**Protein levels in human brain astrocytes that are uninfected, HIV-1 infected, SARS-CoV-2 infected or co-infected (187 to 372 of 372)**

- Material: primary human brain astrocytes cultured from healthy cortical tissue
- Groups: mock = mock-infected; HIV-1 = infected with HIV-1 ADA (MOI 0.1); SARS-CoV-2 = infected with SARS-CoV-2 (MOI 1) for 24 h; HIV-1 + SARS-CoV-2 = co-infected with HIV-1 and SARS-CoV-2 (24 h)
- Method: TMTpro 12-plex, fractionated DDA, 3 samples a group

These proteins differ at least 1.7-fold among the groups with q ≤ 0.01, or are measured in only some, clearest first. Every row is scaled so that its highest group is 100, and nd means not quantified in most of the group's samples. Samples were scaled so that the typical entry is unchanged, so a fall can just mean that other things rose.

{"gene": "ARL1", "mock": 100, "HIV-1": 84, "SARS-CoV-2": 58, "HIV-1 + SARS-CoV-2": 55}
{"gene": "ACSL3", "mock": 100, "HIV-1": 86, "SARS-CoV-2": 60, "HIV-1 + SARS-CoV-2": 53}
{"gene": "FADS3", "mock": 94, "HIV-1": 100, "SARS-CoV-2": 62, "HIV-1 + SARS-CoV-2": 54}
{"gene": "EHD2", "mock": 98, "HIV-1": 100, "SARS-CoV-2": 63, "HIV-1 + SARS-CoV-2": 52}
{"gene": "WBP11", "mock": 62, "HIV-1": 53, "SARS-CoV-2": 100, "HIV-1 + SARS-CoV-2": 86}
{"gene": "ARPC1B", "mock": 88, "HIV-1": 100, "SARS-CoV-2": 58, "HIV-1 + SARS-CoV-2": 52}
{"gene": "NPM3", "mock": 61, "HIV-1": 54, "SARS-CoV-2": 81, "HIV-1 + SARS-CoV-2": 100}
{"gene": "DNAJC9", "mock": 57, "HIV-1": 51, "SARS-CoV-2": 81, "HIV-1 + SARS-CoV-2": 100}
{"gene": "LUC7L3", "mock": 59, "HIV-1": 54, "SARS-CoV-2": 83, "HIV-1 + SARS-CoV-2": 100}
{"gene": "PPIE", "mock": 58, "HIV-1": 51, "SARS-CoV-2": 80, "HIV-1 + SARS-CoV-2": 100}
{"gene": "SLC2A1", "mock": 100, "HIV-1": 92, "SARS-CoV-2": 58, "HIV-1 + SARS-CoV-2": 44}
{"gene": "HLA-DQB1", "mock": 43, "HIV-1": 42, "SARS-CoV-2": 66, "HIV-1 + SARS-CoV-2": 100}
{"gene": "PKM", "mock": 81, "HIV-1": 100, "SARS-CoV-2": 69, "HIV-1 + SARS-CoV-2": 47}
{"gene": "MYH11", "mock": 49, "HIV-1": 46, "SARS-CoV-2": 100, "HIV-1 + SARS-CoV-2": 99}
{"gene": "RING1", "mock": 58, "HIV-1": 53, "SARS-CoV-2": 74, "HIV-1 + SARS-CoV-2": 100}
{"gene": "MCM2", "mock": 59, "HIV-1": 48, "SARS-CoV-2": 74, "HIV-1 + SARS-CoV-2": 100}
{"gene": "POSTN", "mock": 100, "HIV-1": 81, "SARS-CoV-2": 64, "HIV-1 + SARS-CoV-2": 45}
{"gene": "PRTFDC1", "mock": 60, "HIV-1": 55, "SARS-CoV-2": 90, "HIV-1 + SARS-CoV-2": 100}
{"gene": "GRSF1", "mock": 75, "HIV-1": 53, "SARS-CoV-2": 75, "HIV-1 + SARS-CoV-2": 100}
{"gene": "MT-ND2", "mock": 91, "HIV-1": 100, "SARS-CoV-2": 72, "HIV-1 + SARS-CoV-2": 54}
{"gene": "HAT1", "mock": 78, "HIV-1": 50, "SARS-CoV-2": 82, "HIV-1 + SARS-CoV-2": 100}
{"gene": "ALDH9A1", "mock": 93, "HIV-1": 100, "SARS-CoV-2": 63, "HIV-1 + SARS-CoV-2": 56}
{"gene": "CES1", "mock": 99, "HIV-1": 100, "SARS-CoV-2": 51, "HIV-1 + SARS-CoV-2": 47}
{"gene": "LDLRAP1", "mock": 100, "HIV-1": 87, "SARS-CoV-2": 53, "HIV-1 + SARS-CoV-2": 56}
{"gene": "THOC7", "mock": 49, "HIV-1": 50, "SARS-CoV-2": 79, "HIV-1 + SARS-CoV-2": 100}
{"gene": "ATP1B1", "mock": 47, "HIV-1": 52, "SARS-CoV-2": 89, "HIV-1 + SARS-CoV-2": 100}
{"gene": "ADH5", "mock": 78, "HIV-1": 100, "SARS-CoV-2": 70, "HIV-1 + SARS-CoV-2": 53}
{"gene": "HMGA1", "mock": 45, "HIV-1": 47, "SARS-CoV-2": 89, "HIV-1 + SARS-CoV-2": 100}
{"gene": "TNS1", "mock": 100, "HIV-1": 76, "SARS-CoV-2": 52, "HIV-1 + SARS-CoV-2": 48}
{"gene": "PSIP1", "mock": 46, "HIV-1": 57, "SARS-CoV-2": 74, "HIV-1 + SARS-CoV-2": 100}
{"gene": "NOP16", "mock": 55, "HIV-1": 54, "SARS-CoV-2": 75, "HIV-1 + SARS-CoV-2": 100}
{"gene": "CYB5R1", "mock": 88, "HIV-1": 100, "SARS-CoV-2": 61, "HIV-1 + SARS-CoV-2": 55}
{"gene": "IMPDH1", "mock": 62, "HIV-1": 46, "SARS-CoV-2": 100, "HIV-1 + SARS-CoV-2": 78}
{"gene": "H1-5", "mock": 45, "HIV-1": 49, "SARS-CoV-2": 75, "HIV-1 + SARS-CoV-2": 100}
{"gene": "SMARCE1", "mock": 57, "HIV-1": 49, "SARS-CoV-2": 77, "HIV-1 + SARS-CoV-2": 100}
{"gene": "UHRF1", "mock": 70, "HIV-1": 54, "SARS-CoV-2": 83, "HIV-1 + SARS-CoV-2": 100}
{"gene": "RNF121", "mock": 87, "HIV-1": 100, "SARS-CoV-2": 56, "HIV-1 + SARS-CoV-2": 48}
{"gene": "CNPY3", "mock": 50, "HIV-1": 57, "SARS-CoV-2": 80, "HIV-1 + SARS-CoV-2": 100}
{"gene": "RBM4", "mock": 59, "HIV-1": 53, "SARS-CoV-2": 76, "HIV-1 + SARS-CoV-2": 100}
{"gene": "CCN2", "mock": 100, "HIV-1": 83, "SARS-CoV-2": 52, "HIV-1 + SARS-CoV-2": 50}
{"gene": "ITPA", "mock": 65, "HIV-1": 57, "SARS-CoV-2": 100, "HIV-1 + SARS-CoV-2": 83}
{"gene": "HSPB1", "mock": 100, "HIV-1": 99, "SARS-CoV-2": 49, "HIV-1 + SARS-CoV-2": 43}
{"gene": "MTRF1L", "mock": 51, "HIV-1": 53, "SARS-CoV-2": 55, "HIV-1 + SARS-CoV-2": 100}
{"gene": "HMG20A", "mock": 53, "HIV-1": 56, "SARS-CoV-2": 75, "HIV-1 + SARS-CoV-2": 100}
{"gene": "RCN1", "mock": 54, "HIV-1": 80, "SARS-CoV-2": 91, "HIV-1 + SARS-CoV-2": 100}
{"gene": "RPS4Y1", "mock": 100, "HIV-1": 92, "SARS-CoV-2": 62, "HIV-1 + SARS-CoV-2": 54}
{"gene": "APOO", "mock": 51, "HIV-1": 56, "SARS-CoV-2": 85, "HIV-1 + SARS-CoV-2": 100}
{"gene": "H1-4", "mock": 44, "HIV-1": 74, "SARS-CoV-2": 85, "HIV-1 + SARS-CoV-2": 100}
{"gene": "MCM3", "mock": 60, "HIV-1": 53, "SARS-CoV-2": 79, "HIV-1 + SARS-CoV-2": 100}
{"gene": "GALC", "mock": 97, "HIV-1": 100, "SARS-CoV-2": 55, "HIV-1 + SARS-CoV-2": 53}
{"gene": "SF1", "mock": 68, "HIV-1": 56, "SARS-CoV-2": 80, "HIV-1 + SARS-CoV-2": 100}
{"gene": "IGFBP3", "mock": 72, "HIV-1": 100, "SARS-CoV-2": 50, "HIV-1 + SARS-CoV-2": 54}
{"gene": "HDGF", "mock": 55, "HIV-1": 62, "SARS-CoV-2": 100, "HIV-1 + SARS-CoV-2": 94}
{"gene": "MME", "mock": 58, "HIV-1": 49, "SARS-CoV-2": 100, "HIV-1 + SARS-CoV-2": 99}
{"gene": "CYCS", "mock": 75, "HIV-1": 100, "SARS-CoV-2": 52, "HIV-1 + SARS-CoV-2": 52}
{"gene": "CMBL", "mock": 82, "HIV-1": 100, "SARS-CoV-2": 58, "HIV-1 + SARS-CoV-2": 52}
{"gene": "TNFAIP2", "mock": 53, "HIV-1": 53, "SARS-CoV-2": 100, "HIV-1 + SARS-CoV-2": 100}
{"gene": "SRSF3", "mock": 55, "HIV-1": 56, "SARS-CoV-2": 74, "HIV-1 + SARS-CoV-2": 100}
{"gene": "ZC3H13", "mock": 58, "HIV-1": 55, "SARS-CoV-2": 83, "HIV-1 + SARS-CoV-2": 100}
{"gene": "CAMK2B", "mock": 98, "HIV-1": 100, "SARS-CoV-2": 74, "HIV-1 + SARS-CoV-2": 57}
{"gene": "GJA1", "mock": 100, "HIV-1": 89, "SARS-CoV-2": 52, "HIV-1 + SARS-CoV-2": 53}
{"gene": "PTDSS1", "mock": 95, "HIV-1": 100, "SARS-CoV-2": 61, "HIV-1 + SARS-CoV-2": 57}
{"gene": "THYN1", "mock": 55, "HIV-1": 52, "SARS-CoV-2": 75, "HIV-1 + SARS-CoV-2": 100}
{"gene": "LOXL4", "mock": 95, "HIV-1": 100, "SARS-CoV-2": 52, "HIV-1 + SARS-CoV-2": 50}
{"gene": "MAPK1", "mock": 97, "HIV-1": 100, "SARS-CoV-2": 65, "HIV-1 + SARS-CoV-2": 53}
{"gene": "FSCN1", "mock": 90, "HIV-1": 100, "SARS-CoV-2": 66, "HIV-1 + SARS-CoV-2": 55}
{"gene": "GALNT2", "mock": 100, "HIV-1": 72, "SARS-CoV-2": 55, "HIV-1 + SARS-CoV-2": 58}
{"gene": "ARPC4", "mock": 100, "HIV-1": 88, "SARS-CoV-2": 59, "HIV-1 + SARS-CoV-2": 56}
{"gene": "TTC3", "mock": 69, "HIV-1": 49, "SARS-CoV-2": 100, "HIV-1 + SARS-CoV-2": 84}
{"gene": "MBD3", "mock": 63, "HIV-1": 53, "SARS-CoV-2": 86, "HIV-1 + SARS-CoV-2": 100}
{"gene": "MRPL42", "mock": 67, "HIV-1": 54, "SARS-CoV-2": 79, "HIV-1 + SARS-CoV-2": 100}
{"gene": "SNU13", "mock": 55, "HIV-1": 54, "SARS-CoV-2": 78, "HIV-1 + SARS-CoV-2": 100}
{"gene": "SMARCC1", "mock": 65, "HIV-1": 53, "SARS-CoV-2": 81, "HIV-1 + SARS-CoV-2": 100}
{"gene": "GARS1", "mock": 89, "HIV-1": 100, "SARS-CoV-2": 57, "HIV-1 + SARS-CoV-2": 49}
{"gene": "CWC15", "mock": 71, "HIV-1": 57, "SARS-CoV-2": 100, "HIV-1 + SARS-CoV-2": 99}
{"gene": "SORL1", "mock": 48, "HIV-1": 67, "SARS-CoV-2": 71, "HIV-1 + SARS-CoV-2": 100}
{"gene": "PLIN2", "mock": 55, "HIV-1": 59, "SARS-CoV-2": 100, "HIV-1 + SARS-CoV-2": 77}
{"gene": "GNPDA2", "mock": 74, "HIV-1": 100, "SARS-CoV-2": 65, "HIV-1 + SARS-CoV-2": 52}
{"gene": "ARPC2", "mock": 97, "HIV-1": 100, "SARS-CoV-2": 61, "HIV-1 + SARS-CoV-2": 56}
{"gene": "SEC23A", "mock": 100, "HIV-1": 97, "SARS-CoV-2": 73, "HIV-1 + SARS-CoV-2": 57}
{"gene": "FAM98B", "mock": 56, "HIV-1": 57, "SARS-CoV-2": 82, "HIV-1 + SARS-CoV-2": 100}
{"gene": "NAA40", "mock": 69, "HIV-1": 57, "SARS-CoV-2": 100, "HIV-1 + SARS-CoV-2": 97}
{"gene": "DRAP1", "mock": 72, "HIV-1": 55, "SARS-CoV-2": 91, "HIV-1 + SARS-CoV-2": 100}
{"gene": "NARS1", "mock": 99, "HIV-1": 100, "SARS-CoV-2": 66, "HIV-1 + SARS-CoV-2": 52}
{"gene": "COX6B1", "mock": 53, "HIV-1": 62, "SARS-CoV-2": 85, "HIV-1 + SARS-CoV-2": 100}
{"gene": "WDHD1", "mock": 65, "HIV-1": 57, "SARS-CoV-2": 88, "HIV-1 + SARS-CoV-2": 100}
{"gene": "ARHGAP1", "mock": 100, "HIV-1": 95, "SARS-CoV-2": 71, "HIV-1 + SARS-CoV-2": 53}
{"gene": "RBBP4", "mock": 56, "HIV-1": 61, "SARS-CoV-2": 79, "HIV-1 + SARS-CoV-2": 100}
{"gene": "MEST", "mock": 100, "HIV-1": 97, "SARS-CoV-2": 65, "HIV-1 + SARS-CoV-2": 55}
{"gene": "MAPK3", "mock": 87, "HIV-1": 100, "SARS-CoV-2": 66, "HIV-1 + SARS-CoV-2": 54}
{"gene": "GAS6", "mock": 89, "HIV-1": 100, "SARS-CoV-2": 71, "HIV-1 + SARS-CoV-2": 54}
{"gene": "HSPA9", "mock": 56, "HIV-1": 52, "SARS-CoV-2": 80, "HIV-1 + SARS-CoV-2": 100}
{"gene": "ESF1", "mock": 54, "HIV-1": 51, "SARS-CoV-2": 78, "HIV-1 + SARS-CoV-2": 100}
{"gene": "DNMT1", "mock": 66, "HIV-1": 54, "SARS-CoV-2": 79, "HIV-1 + SARS-CoV-2": 100}
{"gene": "CTDSPL2", "mock": 56, "HIV-1": 58, "SARS-CoV-2": 74, "HIV-1 + SARS-CoV-2": 100}
{"gene": "NEK7", "mock": 97, "HIV-1": 100, "SARS-CoV-2": 74, "HIV-1 + SARS-CoV-2": 55}
{"gene": "SRSF7", "mock": 54, "HIV-1": 58, "SARS-CoV-2": 73, "HIV-1 + SARS-CoV-2": 100}
{"gene": "CLN3", "mock": 100, "HIV-1": 71, "SARS-CoV-2": 53, "HIV-1 + SARS-CoV-2": 58}
{"gene": "CTNNBL1", "mock": 57, "HIV-1": 55, "SARS-CoV-2": 77, "HIV-1 + SARS-CoV-2": 100}
{"gene": "ALYREF", "mock": 57, "HIV-1": 56, "SARS-CoV-2": 77, "HIV-1 + SARS-CoV-2": 100}
{"gene": "BCLAF1", "mock": 61, "HIV-1": 57, "SARS-CoV-2": 86, "HIV-1 + SARS-CoV-2": 100}
{"gene": "RBMX", "mock": 53, "HIV-1": 57, "SARS-CoV-2": 70, "HIV-1 + SARS-CoV-2": 100}
{"gene": "SRRT", "mock": 57, "HIV-1": 59, "SARS-CoV-2": 83, "HIV-1 + SARS-CoV-2": 100}
{"gene": "PDCD5", "mock": 70, "HIV-1": 51, "SARS-CoV-2": 100, "HIV-1 + SARS-CoV-2": 79}
{"gene": "ARPC1A", "mock": 100, "HIV-1": 94, "SARS-CoV-2": 61, "HIV-1 + SARS-CoV-2": 57}
{"gene": "BTF3", "mock": 75, "HIV-1": 52, "SARS-CoV-2": 98, "HIV-1 + SARS-CoV-2": 100}
{"gene": "TRAPPC10", "mock": 100, "HIV-1": 98, "SARS-CoV-2": 76, "HIV-1 + SARS-CoV-2": 55}
{"gene": "RPS2", "mock": 91, "HIV-1": 100, "SARS-CoV-2": 72, "HIV-1 + SARS-CoV-2": 56}
{"gene": "VRK1", "mock": 64, "HIV-1": 55, "SARS-CoV-2": 87, "HIV-1 + SARS-CoV-2": 100}
{"gene": "MAFF", "mock": 57, "HIV-1": 61, "SARS-CoV-2": 100, "HIV-1 + SARS-CoV-2": 98}
{"gene": "ACOX3", "mock": 100, "HIV-1": 94, "SARS-CoV-2": 56, "HIV-1 + SARS-CoV-2": 55}
{"gene": "TMED4", "mock": 57, "HIV-1": 55, "SARS-CoV-2": 90, "HIV-1 + SARS-CoV-2": 100}
{"gene": "F11R", "mock": 50, "HIV-1": 53, "SARS-CoV-2": 83, "HIV-1 + SARS-CoV-2": 100}
{"gene": "FHL1", "mock": 77, "HIV-1": 100, "SARS-CoV-2": 56, "HIV-1 + SARS-CoV-2": 48}
{"gene": "ATP13A2", "mock": 100, "HIV-1": 79, "SARS-CoV-2": 57, "HIV-1 + SARS-CoV-2": 53}
{"gene": "PSAT1", "mock": 100, "HIV-1": 81, "SARS-CoV-2": 63, "HIV-1 + SARS-CoV-2": 49}
{"gene": "MPV17", "mock": 95, "HIV-1": 100, "SARS-CoV-2": 67, "HIV-1 + SARS-CoV-2": 54}
{"gene": "PHB1", "mock": 55, "HIV-1": 52, "SARS-CoV-2": 84, "HIV-1 + SARS-CoV-2": 100}
{"gene": "RBM27", "mock": 67, "HIV-1": 56, "SARS-CoV-2": 85, "HIV-1 + SARS-CoV-2": 100}
{"gene": "KDM2A", "mock": 54, "HIV-1": 57, "SARS-CoV-2": 78, "HIV-1 + SARS-CoV-2": 100}
{"gene": "SNRPA1", "mock": 71, "HIV-1": 55, "SARS-CoV-2": 81, "HIV-1 + SARS-CoV-2": 100}
{"gene": "SAFB", "mock": 54, "HIV-1": 53, "SARS-CoV-2": 68, "HIV-1 + SARS-CoV-2": 100}
{"gene": "UQCC2", "mock": 60, "HIV-1": 52, "SARS-CoV-2": 87, "HIV-1 + SARS-CoV-2": 100}
{"gene": "GCLC", "mock": 58, "HIV-1": 55, "SARS-CoV-2": 100, "HIV-1 + SARS-CoV-2": 86}
{"gene": "SAP30BP", "mock": 70, "HIV-1": 57, "SARS-CoV-2": 84, "HIV-1 + SARS-CoV-2": 100}
{"gene": "MBOAT7", "mock": 85, "HIV-1": 100, "SARS-CoV-2": 73, "HIV-1 + SARS-CoV-2": 57}
{"gene": "DPF2", "mock": 63, "HIV-1": 57, "SARS-CoV-2": 83, "HIV-1 + SARS-CoV-2": 100}
{"gene": "CYFIP1", "mock": 100, "HIV-1": 86, "SARS-CoV-2": 69, "HIV-1 + SARS-CoV-2": 56}
{"gene": "ENY2", "mock": 56, "HIV-1": 69, "SARS-CoV-2": 100, "HIV-1 + SARS-CoV-2": 92}
{"gene": "SMDT1", "mock": 57, "HIV-1": 51, "SARS-CoV-2": 84, "HIV-1 + SARS-CoV-2": 100}
{"gene": "MSN", "mock": 91, "HIV-1": 100, "SARS-CoV-2": 71, "HIV-1 + SARS-CoV-2": 58}
{"gene": "C5orf24", "mock": 58, "HIV-1": 55, "SARS-CoV-2": 89, "HIV-1 + SARS-CoV-2": 100}
{"gene": "CCDC178", "mock": 56, "HIV-1": 54, "SARS-CoV-2": 78, "HIV-1 + SARS-CoV-2": 100}
{"gene": "ANP32A", "mock": 56, "HIV-1": 56, "SARS-CoV-2": 89, "HIV-1 + SARS-CoV-2": 100}
{"gene": "SDHB", "mock": 54, "HIV-1": 53, "SARS-CoV-2": 82, "HIV-1 + SARS-CoV-2": 100}
{"gene": "KCNAB2", "mock": 50, "HIV-1": 61, "SARS-CoV-2": 100, "HIV-1 + SARS-CoV-2": 87}
{"gene": "FERMT2", "mock": 98, "HIV-1": 100, "SARS-CoV-2": 63, "HIV-1 + SARS-CoV-2": 56}
{"gene": "GSN", "mock": 91, "HIV-1": 100, "SARS-CoV-2": 61, "HIV-1 + SARS-CoV-2": 54}
{"gene": "EHHADH", "mock": 85, "HIV-1": 100, "SARS-CoV-2": 61, "HIV-1 + SARS-CoV-2": 56}
{"gene": "EIF5A", "mock": 62, "HIV-1": 57, "SARS-CoV-2": 100, "HIV-1 + SARS-CoV-2": 84}
{"gene": "HMGB3", "mock": 63, "HIV-1": 57, "SARS-CoV-2": 86, "HIV-1 + SARS-CoV-2": 100}
{"gene": "TTYH3", "mock": 59, "HIV-1": 56, "SARS-CoV-2": 92, "HIV-1 + SARS-CoV-2": 100}
{"gene": "KHDRBS1", "mock": 61, "HIV-1": 52, "SARS-CoV-2": 94, "HIV-1 + SARS-CoV-2": 100}
{"gene": "PGM3", "mock": 89, "HIV-1": 100, "SARS-CoV-2": 69, "HIV-1 + SARS-CoV-2": 54}
{"gene": "MKI67", "mock": 82, "HIV-1": 55, "SARS-CoV-2": 100, "HIV-1 + SARS-CoV-2": 83}
{"gene": "YIF1B", "mock": 85, "HIV-1": 100, "SARS-CoV-2": 52, "HIV-1 + SARS-CoV-2": 55}
{"gene": "FAM162A", "mock": 57, "HIV-1": 72, "SARS-CoV-2": 82, "HIV-1 + SARS-CoV-2": 100}
{"gene": "GDF15", "mock": 56, "HIV-1": 100, "SARS-CoV-2": 80, "HIV-1 + SARS-CoV-2": 52}
{"gene": "MAPK7", "mock": 63, "HIV-1": 100, "SARS-CoV-2": 67, "HIV-1 + SARS-CoV-2": 56}
{"gene": "APBB2", "mock": 56, "HIV-1": 59, "SARS-CoV-2": 98, "HIV-1 + SARS-CoV-2": 100}
{"gene": "EPB41L1", "mock": 77, "HIV-1": 100, "SARS-CoV-2": 53, "HIV-1 + SARS-CoV-2": 61}
{"gene": "LSM6", "mock": 59, "HIV-1": 56, "SARS-CoV-2": 69, "HIV-1 + SARS-CoV-2": 100}
{"gene": "LSM7", "mock": 65, "HIV-1": 55, "SARS-CoV-2": 100, "HIV-1 + SARS-CoV-2": 72}
{"gene": "DYNC1I2", "mock": 78, "HIV-1": 100, "SARS-CoV-2": 60, "HIV-1 + SARS-CoV-2": 52}
{"gene": "DPAGT1", "mock": 79, "HIV-1": 100, "SARS-CoV-2": 70, "HIV-1 + SARS-CoV-2": 55}
{"gene": "MICAL1", "mock": 87, "HIV-1": 100, "SARS-CoV-2": 71, "HIV-1 + SARS-CoV-2": 54}
{"gene": "ASMTL", "mock": 81, "HIV-1": 100, "SARS-CoV-2": 70, "HIV-1 + SARS-CoV-2": 56}
{"gene": "MCM5", "mock": 60, "HIV-1": 57, "SARS-CoV-2": 77, "HIV-1 + SARS-CoV-2": 100}
{"gene": "SCAF4", "mock": 58, "HIV-1": 62, "SARS-CoV-2": 100, "HIV-1 + SARS-CoV-2": 74}
{"gene": "SEC61B", "mock": 68, "HIV-1": 56, "SARS-CoV-2": 81, "HIV-1 + SARS-CoV-2": 100}
{"gene": "CTSC", "mock": 53, "HIV-1": 70, "SARS-CoV-2": 86, "HIV-1 + SARS-CoV-2": 100}
{"gene": "MRPL17", "mock": 71, "HIV-1": 56, "SARS-CoV-2": 82, "HIV-1 + SARS-CoV-2": 100}
{"gene": "CCDC30", "mock": 99, "HIV-1": 100, "SARS-CoV-2": 68, "HIV-1 + SARS-CoV-2": 53}
{"gene": "COA3", "mock": 58, "HIV-1": 57, "SARS-CoV-2": 88, "HIV-1 + SARS-CoV-2": 100}
{"gene": "DNAJB4", "mock": 100, "HIV-1": 65, "SARS-CoV-2": 67, "HIV-1 + SARS-CoV-2": 56}
{"gene": "CBX1", "mock": 57, "HIV-1": 66, "SARS-CoV-2": 70, "HIV-1 + SARS-CoV-2": 100}
{"gene": "SLC7A1", "mock": 100, "HIV-1": 70, "SARS-CoV-2": 54, "HIV-1 + SARS-CoV-2": 62}
{"gene": "MVP", "mock": 98, "HIV-1": 100, "SARS-CoV-2": 83, "HIV-1 + SARS-CoV-2": 55}
{"gene": "AK3", "mock": 57, "HIV-1": 65, "SARS-CoV-2": 91, "HIV-1 + SARS-CoV-2": 100}
{"gene": "GOPC", "mock": 100, "HIV-1": 93, "SARS-CoV-2": 59, "HIV-1 + SARS-CoV-2": 57}
{"gene": "PSME1", "mock": 55, "HIV-1": 63, "SARS-CoV-2": 100, "HIV-1 + SARS-CoV-2": 62}
{"gene": "VPS16", "mock": 90, "HIV-1": 100, "SARS-CoV-2": 70, "HIV-1 + SARS-CoV-2": 56}
{"gene": "MYO1E", "mock": 85, "HIV-1": 100, "SARS-CoV-2": 69, "HIV-1 + SARS-CoV-2": 58}
{"gene": "PRSS23", "mock": 100, "HIV-1": 79, "SARS-CoV-2": 64, "HIV-1 + SARS-CoV-2": 57}
{"gene": "NCKAP1", "mock": 100, "HIV-1": 80, "SARS-CoV-2": 66, "HIV-1 + SARS-CoV-2": 57}
{"gene": "DCTN5", "mock": 90, "HIV-1": 100, "SARS-CoV-2": 58, "HIV-1 + SARS-CoV-2": 58}
{"gene": "RRM2B", "mock": 90, "HIV-1": 100, "SARS-CoV-2": 61, "HIV-1 + SARS-CoV-2": 57}
{"gene": "DYNLL2", "mock": 55, "HIV-1": 73, "SARS-CoV-2": 98, "HIV-1 + SARS-CoV-2": 100}
{"gene": "NOMO1", "mock": 92, "HIV-1": 100, "SARS-CoV-2": 55, "HIV-1 + SARS-CoV-2": 59}
{"gene": "NEDD8", "mock": 70, "HIV-1": 57, "SARS-CoV-2": 100, "HIV-1 + SARS-CoV-2": 66}
{"gene": "NAGK", "mock": 96, "HIV-1": 100, "SARS-CoV-2": 64, "HIV-1 + SARS-CoV-2": 56}
{"gene": "TPT1", "mock": 72, "HIV-1": 57, "SARS-CoV-2": 100, "HIV-1 + SARS-CoV-2": 61}
{"gene": "SNRPA", "mock": 65, "HIV-1": 57, "SARS-CoV-2": 82, "HIV-1 + SARS-CoV-2": 100}
{"gene": "BCAT1", "mock": 88, "HIV-1": 100, "SARS-CoV-2": 71, "HIV-1 + SARS-CoV-2": 58}
{"gene": "GRIPAP1", "mock": 56, "HIV-1": 59, "SARS-CoV-2": 100, "HIV-1 + SARS-CoV-2": 67}
{"gene": "KMT2A", "mock": 57, "HIV-1": 100, "SARS-CoV-2": 91, "HIV-1 + SARS-CoV-2": 93}